**Proteome of Methylocystis sp. strain SC2 grown on methane across a range of ammonium concentrations [1-177 of 355]**

The methanotroph Methylocystis sp. strain SC2 was grown on methane in mineral salts medium containing 1, 10, 30, 50 or 75 mM NH4+ and harvested in mid-exponential phase. Ammonia competes with methane for particulate methane monooxygenase, which oxidizes it to toxic hydroxylamine that hydroxylamine oxidoreductase then detoxifies. High ammonium also imposes ionic and osmotic stress, so responses at the top of the range mix nitrogen-toxicity and salt-stress effects.

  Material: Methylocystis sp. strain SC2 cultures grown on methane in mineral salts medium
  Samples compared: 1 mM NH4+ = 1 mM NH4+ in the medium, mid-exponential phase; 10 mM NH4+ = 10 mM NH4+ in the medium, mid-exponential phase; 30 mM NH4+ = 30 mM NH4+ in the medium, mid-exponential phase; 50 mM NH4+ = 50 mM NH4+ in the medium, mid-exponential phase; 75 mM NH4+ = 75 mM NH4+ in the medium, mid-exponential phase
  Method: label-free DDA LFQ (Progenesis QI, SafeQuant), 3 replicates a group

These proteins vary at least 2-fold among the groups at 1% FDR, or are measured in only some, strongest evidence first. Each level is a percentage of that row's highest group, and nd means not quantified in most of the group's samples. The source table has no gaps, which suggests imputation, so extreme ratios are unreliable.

| gene | protein name | 1 mM NH4+ | 10 mM NH4+ | 30 mM NH4+ | 50 mM NH4+ | 75 mM NH4+ |
| --- | --- | --- | --- | --- | --- | --- |
| SC2p2_01190 | Multicopper oxidase type 3 | 3 | 22 | 100 | 86 | 92 |
| BN69_3203 | Carbonic anhydrase | 100 | 55 | 20 | 7 | 5 |
| SC2p2_00540 | Putative integron gene cassette protein | 100 | 65 | 21 | 7 | 9 |
| BN69_2211 | TonB-dependent siderophore receptor | 3 | 100 | 90 | 56 | 19 |
| SC2p1_01870 | Single-stranded DNA-binding protein | 6 | 5 | 8 | 20 | 100 |
| BN69_1382 | Extracellular solute-binding protein family 5 | 6 | 12 | 33 | 75 | 100 |
| BN69_2491 | RND efflux system, outer membrane lipoprotein, NodT family | 100 | 38 | 17 | 10 | 13 |
| BN69_2301 | Uncharacterized protein | 9 | 15 | 34 | 84 | 100 |
| BN69_3254 | Uncharacterized protein | 4 | 8 | 23 | 100 | 91 |
| avhB10 | Type IV secretory pathway protein, AvhB10 | 7 | 6 | 9 | 50 | 100 |
| nrdJ | Ribonucleotide reductase | 76 | 100 | 49 | 19 | 12 |
| BN69_2744 | Cystathionine gamma-synthase | 7 | 6 | 5 | 100 | 90 |
| SC2p2_00370 | Uncharacterized protein | 18 | 12 | 14 | 55 | 100 |
| BN69_2212 | Uncharacterized protein | 7 | 100 | 100 | 75 | 51 |
| BN69_3210 | Uncharacterized protein | 9 | 10 | 41 | 100 | 87 |
| BN69_2195 | Putative DNA sulfur modification protein DndB | 100 | 72 | 39 | 22 | 16 |
| BN69_2031 | Phosphoglycerate mutase | 100 | 69 | 32 | 19 | 15 |
| cobB | Hydrogenobyrinate a,c-diamide synthase | 13 | 37 | 60 | 84 | 100 |
| SC2p1_02160 | Uncharacterized protein | 100 | 59 | 27 | 16 | 14 |
| mobD | Mobilisation protein, MobD | 21 | 18 | 23 | 41 | 100 |
| BN69_1226 | Porin | 100 | 90 | 84 | 43 | 18 |
| BN69_0580 | Heat shock protein Hsp20 | 21 | 13 | 26 | 66 | 100 |
| BN69_0100 | Uncharacterized protein | 9 | 19 | 30 | 67 | 100 |
| folE1 | GTP cyclohydrolase 1 | 22 | 44 | 73 | 92 | 100 |
| BN69_0432 | Oxidoreductase FAD/NAD(P)-binding domain protein | 23 | 61 | 72 | 78 | 100 |
| SC2p2_01200 | Multicopper oxidase type 1 | 24 | 38 | 77 | 85 | 100 |
| SC2p2_00070 | Uncharacterized protein | 22 | 81 | 100 | 95 | 96 |
| BN69_0040 | Uncharacterized protein | 21 | 11 | 16 | 58 | 100 |
| BN69_3202 | Sulphate transporter | 100 | 70 | 24 | 12 | 8 |
| BN69_0607 | DEAD/DEAH box helicase domain protein | 100 | 98 | 69 | 19 | 18 |
| BN69_0516 | Transcriptional regulator/antitoxin, MazE | 100 | 80 | 36 | 20 | 17 |
| BN69_1151 | Uncharacterized protein | 8 | 15 | 26 | 62 | 100 |
| BN69_0379 | Uncharacterized protein | 9 | 16 | 22 | 63 | 100 |
| BN69_1676 | Uncharacterized protein | 10 | 14 | 34 | 78 | 100 |
| BN69_3242 | Hydroxylamine oxidase, Hao | 17 | 54 | 73 | 91 | 100 |
| kdpB | Potassium-transporting ATPase ATP-binding subunit | 26 | 27 | 33 | 52 | 100 |
| BN69_2492 | Efflux transporter, RND family, MFP subunit | 100 | 46 | 25 | 16 | 28 |
| BN69_0942 | Kazal domain protein | 10 | 16 | 35 | 71 | 100 |
| BN69_0997 | Pyruvate dehydrogenase(Acetyl-transferring) E1 component, beta subunit | 9 | 9 | 10 | 90 | 100 |
| BN69_2493 | Transporter, AcrB/AcrD/AcrF family | 100 | 39 | 23 | 15 | 33 |
| BN69_3214 | Transcriptional regulator, GntR family with aminotransferase domain | 18 | 54 | 82 | 92 | 100 |
| SC2p2_00450 | Uncharacterized protein | 26 | 17 | 20 | 51 | 100 |
| BN69_2205 | Stress-induced protein | 11 | 14 | 15 | 100 | 75 |
| BN69_0485 | O-methyltransferase family 2 | 100 | 65 | 41 | 31 | 24 |
| avhB8 | Type IV secretory pathway protein, AvhB8 | 20 | 16 | 15 | 54 | 100 |
| BN69_2214 | Putative signal transduction histidine kinase | 12 | 76 | 66 | 86 | 100 |
| BN69_2330 | Globin | 18 | 40 | 100 | 38 | 27 |
| hcp | Hydroxylamine reductase | 29 | 79 | 95 | 100 | 95 |
| BN69_0899 | Scaffold protein Nfu/NifU | 87 | 100 | 72 | 35 | 24 |
| BN69_1062 | Uncharacterized protein | 100 | 94 | 54 | 28 | 14 |
| BN69_1230 | Uncharacterized protein | 14 | 18 | 36 | 97 | 100 |
| BN69_0550 | Uncharacterized protein | 100 | 38 | 17 | 22 | 38 |
| kdpC | Potassium-transporting ATPase KdpC subunit | 34 | 30 | 37 | 54 | 100 |
| avhB7 | Type IV secretory pathway protein, AvhB7 | 34 | 19 | 20 | 58 | 100 |
| BN69_2131 | ErfK/YbiS/YcfS/YnhG family protein | 9 | 9 | 12 | 100 | 74 |
| BN69_1393 | Putative TPR domain protein | 11 | 49 | 100 | 89 | 79 |
| BN69_3230 | Glutathione S-transferase domain | 100 | 73 | 49 | 36 | 29 |
| BN69_0610 | ABC transporter related protein | 100 | 88 | 59 | 38 | 28 |
| SC2p1_02150 | Putative patatin-like phospholipase | 100 | 61 | 37 | 24 | 24 |
| avhB9 | Type IV secretory pathway protein, AvhB9 | 35 | 24 | 32 | 61 | 100 |
| BN69_2599 | CsbD family protein | 10 | 12 | 15 | 32 | 100 |
| BN69_3530 | Cytochrome-c peroxidase | 14 | 26 | 49 | 80 | 100 |
| BN69_1000 | Acetyl-CoA acetyltransferase | 19 | 13 | 19 | 85 | 100 |
| BN69_3190 | Uncharacterized protein | 33 | 38 | 56 | 78 | 100 |
| BN69_2097 | Stress response DNA-binding protein (Dps) | 14 | 15 | 24 | 86 | 100 |
| dnaA | Chromosomal replication initiator protein DnaA | 100 | 73 | 45 | 31 | 26 |
| BN69_2130 | Uncharacterized protein | 100 | 77 | 52 | 37 | 32 |
| BN69_0804 | Uncharacterized protein | 18 | 21 | 57 | 100 | 95 |
| BN69_3568 | Inositol monophosphatase | 100 | 82 | 57 | 41 | 35 |
| BN69_0347 | Replicative DNA helicase | 100 | 90 | 60 | 33 | 23 |
| rsmA | Ribosomal RNA small subunit methyltransferase A | 25 | 45 | 64 | 91 | 100 |
| BN69_2994 | Uncharacterized protein | 17 | 27 | 40 | 89 | 100 |
| SC2p1_00400 | Uncharacterized protein | 32 | 37 | 47 | 76 | 100 |
| dnaG | DNA primase | 100 | 70 | 35 | 24 | 30 |
| BN69_1606 | Uncharacterized protein | 23 | 36 | 59 | 81 | 100 |
| BN69_0861 | Putative signal transduction protein with CBS domains | 15 | 22 | 38 | 100 | 78 |
| BN69_2486 | Osmosensitive K channel His kinase sensor | 20 | 28 | 35 | 62 | 100 |
| virD4 | Type IV secretory pathway protein, VirD4 | 33 | 24 | 27 | 60 | 100 |
| BN69_1384 | Cytochrome-c peroxidase | 32 | 52 | 77 | 100 | 87 |
| BN69_3241 | Putative HaoB | 33 | 72 | 89 | 95 | 100 |
| BN69_0217 | Uncharacterized protein | 21 | 29 | 38 | 70 | 100 |
| BN69_2001 | SH3 type 3 domain protein | 18 | 20 | 31 | 61 | 100 |
| SC2p2_00250 | Uncharacterized protein | 46 | 24 | 25 | 55 | 100 |
| BN69_3407 | Sulfate ABC transporter, periplasmic sulfate-binding protein | 32 | 53 | 80 | 100 | 98 |
| BN69_2072 | Cupin 2 conserved barrel domain protein | 96 | 100 | 67 | 47 | 28 |
| BN69_0970 | Uncharacterized protein | 69 | 80 | 100 | 77 | 28 |
| BN69_0594 | EF-Hand, Calmodulin | 100 | 89 | 67 | 38 | 22 |
| BN69_0990 | Methylmalonate-semialdehyde dehydrogenase | 24 | 33 | 56 | 82 | 100 |
| BN69_1135 | Carbonic anhydrase | 36 | 69 | 91 | 95 | 100 |
| BN69_3156 | 3-deoxy-manno-octulosonate cytidylyltransferase | 33 | 41 | 57 | 75 | 100 |
| BN69_3613 | Radical SAM domain protein | 13 | 11 | 20 | 100 | 56 |
| BN69_1060 | Glycosyl transferase group 1 | 94 | 100 | 81 | 62 | 35 |
| SC2p1_00390 | Uncharacterized protein | 32 | 37 | 51 | 89 | 100 |
| BN69_2556 | Methyltransferase type 11 | 100 | 99 | 71 | 44 | 33 |
| purF | Amidophosphoribosyltransferase | 100 | 93 | 62 | 39 | 28 |
| BN69_0064 | Segregation and condensation protein B | 100 | 74 | 47 | 33 | 25 |
| BN69_1344 | Thiol-disulfide isomerase and thioredoxins | 33 | 41 | 53 | 71 | 100 |
| BN69_1343 | BNR repeat-containing glycosyl hydrolase | 33 | 38 | 57 | 86 | 100 |
| BN69_1550 | SagB-type dehydrogenase domain containing protein | 36 | 42 | 61 | 82 | 100 |
| BN69_1380 | ErfK/YbiS/YcfS/YnhG family protein | 95 | 100 | 81 | 60 | 37 |
| BN69_0930 | Nitrogen regulatory protein P-II | 100 | 47 | 41 | 33 | 41 |
| BN69_2708 | Putative PAS/PAC sensor signal transduction histidine kinase | 21 | 22 | 32 | 58 | 100 |
| BN69_1574 | Glutathione peroxidase | 34 | 37 | 53 | 78 | 100 |
| BN69_2858 | Uncharacterized protein | 34 | 39 | 59 | 82 | 100 |
| BN69_1134 | Sulphate transporter | 34 | 63 | 86 | 96 | 100 |
| BN69_1951 | Permease of the major facilitator superfamily MFS_1 | 100 | 77 | 58 | 43 | 35 |
| BN69_1798 | Iron-containing alcohol dehydrogenase | 30 | 41 | 83 | 100 | 97 |
| BN69_1611 | Probable NAD-dependent DNA ligase | 35 | 48 | 63 | 90 | 100 |
| devA | ABC transporter ATP-binding subunit, DevA type | 31 | 37 | 60 | 83 | 100 |
| serS | Serine--tRNA ligase | 100 | 80 | 61 | 51 | 42 |
| BN69_3436 | Uncharacterized protein | 38 | 32 | 42 | 70 | 100 |
| BN69_2581 | Uncharacterized protein | 34 | 44 | 64 | 79 | 100 |
| BN69_1537 | Uncharacterized protein | 37 | 53 | 81 | 100 | 95 |
| BN69_0705 | Formaldehyde-activating enzyme | 100 | 83 | 65 | 53 | 42 |
| BN69_2389 | Methyltransferase FkbM family | 47 | 40 | 52 | 75 | 100 |
| BN69_1551 | Uncharacterized protein | 41 | 43 | 62 | 81 | 100 |
| SC2p1_00890 | Efflux transporter, RND family, MFP subunit | 39 | 43 | 61 | 84 | 100 |
| BN69_0053 | PfkB domain protein | 30 | 46 | 63 | 86 | 100 |
| BN69_0996 | Dihydrolipoyllysine-residue acetyltransferase | 21 | 24 | 36 | 92 | 100 |
| BN69_3117 | Precorrin-6y C5,15-methyltransferase (Decarboxylating), CbiE subunit | 33 | 61 | 83 | 97 | 100 |
| BN69_2519 | Uncharacterized protein | 45 | 36 | 61 | 89 | 100 |
| BN69_3416 | Cytochrome-c3 hydrogenase/quinone oxidoreductase | 15 | 15 | 22 | 100 | 64 |
| ndk | Nucleoside diphosphate kinase | 100 | 86 | 66 | 51 | 41 |
| BN69_0633 | Uncharacterized protein | 38 | 48 | 70 | 100 | 100 |
| BN69_1939 | Glutathione S-transferase, N-terminal domain | 22 | 26 | 37 | 81 | 100 |
| BN69_2021 | ABC transporter related protein | 100 | 82 | 58 | 45 | 37 |
| BN69_2109 | Uncharacterized protein | 35 | 48 | 77 | 98 | 100 |
| ndvA | Beta-(1-->2)glucan export ATP-binding/permease protein NdvA | 100 | 94 | 79 | 51 | 42 |
| BN69_2304 | NAD-dependent epimerase/dehydratase | 100 | 89 | 69 | 54 | 42 |
| BN69_2964 | Uncharacterized protein | 34 | 40 | 58 | 80 | 100 |
| BN69_0983 | Putative haem peroxidase / cupin, RmlC-type | 22 | 32 | 43 | 92 | 100 |
| BN69_2279 | Uncharacterized protein | 44 | 62 | 88 | 98 | 100 |
| BN69_2498 | Putative hemolysin-type calcium binding protein | 89 | 100 | 67 | 62 | 30 |
| BN69_0453 | Putative outermembrane protein | 33 | 32 | 45 | 79 | 100 |
| BN69_3251 | Uncharacterized protein | 20 | 25 | 39 | 80 | 100 |
| SC2p2_00260 | Uncharacterized protein | 19 | 28 | 31 | 57 | 100 |
| BN69_2132 | Peptidase U6 penicillin-insensitive murein endopeptidase | 40 | 44 | 59 | 78 | 100 |
| BN69_3350 | Uncharacterized protein | 42 | 44 | 65 | 90 | 100 |
| BN69_3147 | Single-stranded DNA-binding protein | 100 | 70 | 56 | 46 | 42 |
| trpS | Tryptophan--tRNA ligase | 100 | 84 | 63 | 52 | 43 |
| BN69_1427 | 3-Oxoacyl-(Acyl-carrier-protein (ACP)) synthase III domain protein | 100 | 90 | 72 | 57 | 37 |
| BN69_0294 | Putative NADH dehydrogenase/NAD(P)H nitroreductase BN69_0294 | 39 | 45 | 61 | 85 | 100 |
| BN69_0166 | Uncharacterized protein | 31 | 33 | 48 | 75 | 100 |
| BN69_0418 | Uncharacterized protein | 26 | 42 | 64 | 86 | 100 |
| BN69_0634 | Glutamate/cysteine ligase | 100 | 100 | 78 | 59 | 45 |
| BN69_2040 | Glycine dehydrogenase (aminomethyl-transferring) | 37 | 25 | 27 | 62 | 100 |
| BN69_2235 | Carbonic anhydrase | 45 | 70 | 92 | 98 | 100 |
| hdeA | Probable acid stress chaperone HdeA | 37 | 51 | 67 | 89 | 100 |
| BN69_2260 | Transcriptional regulator, ArsR family | 84 | 100 | 54 | 32 | 31 |
| BN69_1564 | Uncharacterized protein | 50 | 45 | 49 | 56 | 100 |
| BN69_0857 | Porin | 100 | 53 | 33 | 31 | 31 |
| BN69_2435 | Cytochrome c oxidase subunit II | 45 | 90 | 95 | 88 | 100 |
| BN69_3593 | Peptidoglycan-binding lysin domain containing protein | 30 | 37 | 55 | 87 | 100 |
| surE | 5'-nucleotidase SurE | 100 | 98 | 76 | 58 | 44 |
| gmk | Guanylate kinase | 100 | 93 | 76 | 59 | 46 |
| BN69_2037 | Aminomethyltransferase | 41 | 31 | 29 | 68 | 100 |
| SC2p1_00900 | Heavy metal efflux pump, CzcA family | 42 | 53 | 68 | 88 | 100 |
| hisD | Histidinol dehydrogenase | 100 | 97 | 75 | 58 | 45 |
| BN69_2056 | Uncharacterized protein | 45 | 26 | 41 | 100 | 99 |
| alr | Alanine racemase | 38 | 41 | 44 | 68 | 100 |
| BN69_3059 | Translation elongation factor Small GTP-binding protein domain | 33 | 44 | 80 | 100 | 91 |
| BN69_2071 | Putative methyltransferase | 43 | 42 | 52 | 80 | 100 |
| BN69_2580 | MxaD protein/polyketide cyclase/dehydrase | 45 | 55 | 73 | 91 | 100 |
| BN69_3201 | Uncharacterized protein | 33 | 53 | 76 | 89 | 100 |
| BN69_3170 | Aldehyde oxidase and xanthine dehydrogenase molybdopterin binding | 97 | 100 | 94 | 63 | 23 |
| BN69_1126 | Hemerythrin HHE cation binding domain protein | 22 | 27 | 93 | 100 | 90 |
| BN69_2238 | Transporter, AcrB/AcrD/AcrF family protein | 100 | 57 | 49 | 43 | 35 |
| avhB4 | Type IV secretory pathway protein, AvhB4 | 40 | 30 | 29 | 57 | 100 |
| BN69_1072 | PpGpp synthetase I, SpoT/RelA | 100 | 94 | 73 | 57 | 47 |
| atpA2 | ATP synthase subunit alpha | 36 | 56 | 77 | 97 | 100 |
| BN69_3115 | Precorrin-4 C11-methyltransferase | 37 | 62 | 84 | 99 | 100 |
| BN69_1552 | Uncharacterized protein | 38 | 40 | 57 | 86 | 100 |
| BN69_1690 | Transcription regulator, TetR-like | 100 | 56 | 52 | 35 | 38 |
| BN69_0063 | Chromosome segregation and condensation protein, ScpA | 28 | 39 | 65 | 100 | 89 |
| rnd | Ribonuclease D | 100 | 67 | 46 | 40 | 39 |
| BN69_3338 | Putative glycoside hydrolase | 100 | 81 | 61 | 58 | 41 |
| gltX2 | Glutamate--tRNA ligase | 100 | 92 | 76 | 58 | 44 |

Stress-related proteins such as heat shock protein Hsp20, glutathione peroxidase and a ChaC family protein, which acts in glutathione turnover, rise toward 75 mM NH4+. Carbonic anhydrase and the sulphate transporter encoded next to it fall in a graded way as ammonium increases. Ribosomal proteins as a class are only slightly lower at the highest ammonium loads.